**Triacylglycerol species in human BT-549 breast cancer cells treated with α-eleostearic acid, with or without ACSL1 knockdown**

BT-549 breast cancer cells were transfected with ACSL1 or non-targeting siRNA and then treated with α-eleostearic acid or methanol vehicle for eight hours. α-Eleostearic acid is a conjugated 18:3 fatty acid that induces ferroptosis. ACSL1 converts long-chain fatty acids to acyl-CoAs, which can then be built into neutral lipids such as triacylglycerols. Triacylglycerols and their oxygenated forms were measured by reversed-phase LC-MS in positive ion mode.

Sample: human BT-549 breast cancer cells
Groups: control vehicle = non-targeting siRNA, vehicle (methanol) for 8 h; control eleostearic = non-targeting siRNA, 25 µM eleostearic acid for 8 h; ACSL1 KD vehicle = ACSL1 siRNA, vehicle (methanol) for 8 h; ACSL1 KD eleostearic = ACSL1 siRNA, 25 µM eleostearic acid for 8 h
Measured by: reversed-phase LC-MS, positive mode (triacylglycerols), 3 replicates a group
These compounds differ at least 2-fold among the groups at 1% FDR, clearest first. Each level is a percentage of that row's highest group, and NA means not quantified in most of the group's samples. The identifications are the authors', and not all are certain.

TG 52:9; control vehicle = <1, control eleostearic = 100, ACSL1 KD vehicle = <1, ACSL1 KD eleostearic = 51
TG 54:9; control vehicle = <1, control eleostearic = 100, ACSL1 KD vehicle = <1, ACSL1 KD eleostearic = 54
TG 56:11; control vehicle = <1, control eleostearic = 100, ACSL1 KD vehicle = <1, ACSL1 KD eleostearic = 66
TG 54:10; control vehicle = <1, control eleostearic = 100, ACSL1 KD vehicle = <1, ACSL1 KD eleostearic = 53
TG 56:12; control vehicle = <1, control eleostearic = 100, ACSL1 KD vehicle = <1, ACSL1 KD eleostearic = 76
TG 50:6; control vehicle = <1, control eleostearic = 100, ACSL1 KD vehicle = <1, ACSL1 KD eleostearic = 40
TG 52:7; control vehicle = <1, control eleostearic = 100, ACSL1 KD vehicle = <1, ACSL1 KD eleostearic = 46
TG 58:12; control vehicle = 1, control eleostearic = 100, ACSL1 KD vehicle = <1, ACSL1 KD eleostearic = 82
TG 52:8; control vehicle = 1, control eleostearic = 100, ACSL1 KD vehicle = <1, ACSL1 KD eleostearic = 77
TG 56:10; control vehicle = 1, control eleostearic = 100, ACSL1 KD vehicle = 2, ACSL1 KD eleostearic = 67
TG 54:8; control vehicle = 3, control eleostearic = 100, ACSL1 KD vehicle = 2, ACSL1 KD eleostearic = 72
TG 52:6; control vehicle = 2, control eleostearic = 100, ACSL1 KD vehicle = 2, ACSL1 KD eleostearic = 61
TG 60:14; control vehicle = 2, control eleostearic = 84, ACSL1 KD vehicle = 2, ACSL1 KD eleostearic = 100
TG 58:13; control vehicle = 3, control eleostearic = 100, ACSL1 KD vehicle = 2, ACSL1 KD eleostearic = 76
TG 62:15; control vehicle = 3, control eleostearic = 89, ACSL1 KD vehicle = 3, ACSL1 KD eleostearic = 100
TG 60:15; control vehicle = 3, control eleostearic = 67, ACSL1 KD vehicle = 3, ACSL1 KD eleostearic = 100
TG 58:11; control vehicle = 3, control eleostearic = 100, ACSL1 KD vehicle = 3, ACSL1 KD eleostearic = 10
TG 54:7; control vehicle = 5, control eleostearic = 100, ACSL1 KD vehicle = 4, ACSL1 KD eleostearic = 71
TG 56:9; control vehicle = 4, control eleostearic = 100, ACSL1 KD vehicle = 4, ACSL1 KD eleostearic = 50
TG 50:4; control vehicle = 9, control eleostearic = 100, ACSL1 KD vehicle = 5, ACSL1 KD eleostearic = 56
TG 50:5; control vehicle = 7, control eleostearic = 100, ACSL1 KD vehicle = 5, ACSL1 KD eleostearic = 51
TG 50:7; control vehicle = <1, control eleostearic = 2, ACSL1 KD vehicle = <1, ACSL1 KD eleostearic = 100
TG 58:10; control vehicle = 8, control eleostearic = 100, ACSL1 KD vehicle = 9, ACSL1 KD eleostearic = 100
TG 52:5; control vehicle = 9, control eleostearic = 100, ACSL1 KD vehicle = 8, ACSL1 KD eleostearic = 54
TG 54:6; control vehicle = 12, control eleostearic = 100, ACSL1 KD vehicle = 10, ACSL1 KD eleostearic = 65
TG 60:13; control vehicle = 11, control eleostearic = 93, ACSL1 KD vehicle = 11, ACSL1 KD eleostearic = 100
TG 52:4; control vehicle = 19, control eleostearic = 100, ACSL1 KD vehicle = 12, ACSL1 KD eleostearic = 57
TG 54:11; control vehicle = 10, control eleostearic = 100, ACSL1 KD vehicle = 9, ACSL1 KD eleostearic = 84
TG 62:14; control vehicle = 12, control eleostearic = 100, ACSL1 KD vehicle = 14, ACSL1 KD eleostearic = 99
TG 60:12; control vehicle = 14, control eleostearic = 99, ACSL1 KD vehicle = 13, ACSL1 KD eleostearic = 100
TG 54:5; control vehicle = 22, control eleostearic = 100, ACSL1 KD vehicle = 15, ACSL1 KD eleostearic = 66
TG 58:9; control vehicle = 20, control eleostearic = 100, ACSL1 KD vehicle = 20, ACSL1 KD eleostearic = 96
TG 56:8; control vehicle = 24, control eleostearic = 100, ACSL1 KD vehicle = 20, ACSL1 KD eleostearic = 93
TG 54:12; control vehicle = 11, control eleostearic = 100, ACSL1 KD vehicle = 22, ACSL1 KD eleostearic = 74
TG 50:3;O2; control vehicle = 14, control eleostearic = 36, ACSL1 KD vehicle = 14, ACSL1 KD eleostearic = 100
TG 64:15; control vehicle = 27, control eleostearic = 72, ACSL1 KD vehicle = 38, ACSL1 KD eleostearic = 100
TG 48:1; control vehicle = 100, control eleostearic = 60, ACSL1 KD vehicle = 61, ACSL1 KD eleostearic = 37
TG 50:2; control vehicle = 100, control eleostearic = 64, ACSL1 KD vehicle = 57, ACSL1 KD eleostearic = 39
TG 58:2; control vehicle = 100, control eleostearic = 34, ACSL1 KD vehicle = 91, ACSL1 KD eleostearic = 46
TG 50:5;O4; control vehicle = 39, control eleostearic = 26, ACSL1 KD vehicle = 41, ACSL1 KD eleostearic = 100
TG 54:4; control vehicle = 49, control eleostearic = 100, ACSL1 KD vehicle = 38, ACSL1 KD eleostearic = 75
TG 56:7; control vehicle = 52, control eleostearic = 100, ACSL1 KD vehicle = 42, ACSL1 KD eleostearic = 73
TG 52:2; control vehicle = 100, control eleostearic = 63, ACSL1 KD vehicle = 65, ACSL1 KD eleostearic = 43
TG 46:0; control vehicle = 100, control eleostearic = 59, ACSL1 KD vehicle = 73, ACSL1 KD eleostearic = 46
TG 60:1; control vehicle = 97, control eleostearic = 50, ACSL1 KD vehicle = 100, ACSL1 KD eleostearic = 43
TG 44:0; control vehicle = 100, control eleostearic = 54, ACSL1 KD vehicle = 59, ACSL1 KD eleostearic = 43
TG 60:2; control vehicle = 96, control eleostearic = 43, ACSL1 KD vehicle = 100, ACSL1 KD eleostearic = 44
TG 58:1; control vehicle = 100, control eleostearic = 44, ACSL1 KD vehicle = 95, ACSL1 KD eleostearic = 48
TG 62:2; control vehicle = 88, control eleostearic = 50, ACSL1 KD vehicle = 100, ACSL1 KD eleostearic = 47
TG 50:1; control vehicle = 100, control eleostearic = 68, ACSL1 KD vehicle = 68, ACSL1 KD eleostearic = 48
TG 60:10; control vehicle = 42, control eleostearic = 80, ACSL1 KD vehicle = 46, ACSL1 KD eleostearic = 100
TG 50:3; control vehicle = 100, control eleostearic = 63, ACSL1 KD vehicle = 49, ACSL1 KD eleostearic = 38
TG 62:3; control vehicle = 100, control eleostearic = 48, ACSL1 KD vehicle = 96, ACSL1 KD eleostearic = 51
TG 60:11; control vehicle = 50, control eleostearic = 95, ACSL1 KD vehicle = 49, ACSL1 KD eleostearic = 100
TG 54:11;O2; control vehicle = 41, control eleostearic = 65, ACSL1 KD vehicle = 100, ACSL1 KD eleostearic = 93
TG 52:9;O; control vehicle = 50, control eleostearic = 100, ACSL1 KD vehicle = 40, ACSL1 KD eleostearic = 50
TG 54:8;O; control vehicle = 54, control eleostearic = 78, ACSL1 KD vehicle = 42, ACSL1 KD eleostearic = 100
TG 62:13; control vehicle = 46, control eleostearic = 62, ACSL1 KD vehicle = 48, ACSL1 KD eleostearic = 100

Highly unsaturated triacylglycerols, such as TG 54:9, which fits three 18:3 chains, go from near the detection floor to their highest levels with α-eleostearic acid. Most reach lower levels, roughly half to four-fifths of that, when ACSL1 is knocked down, although the longest polyunsaturated species (TG 60:14, 60:15, 62:15) are as high or higher with knockdown. More saturated species such as TG 48:1 and TG 52:2 are highest in untreated control cells.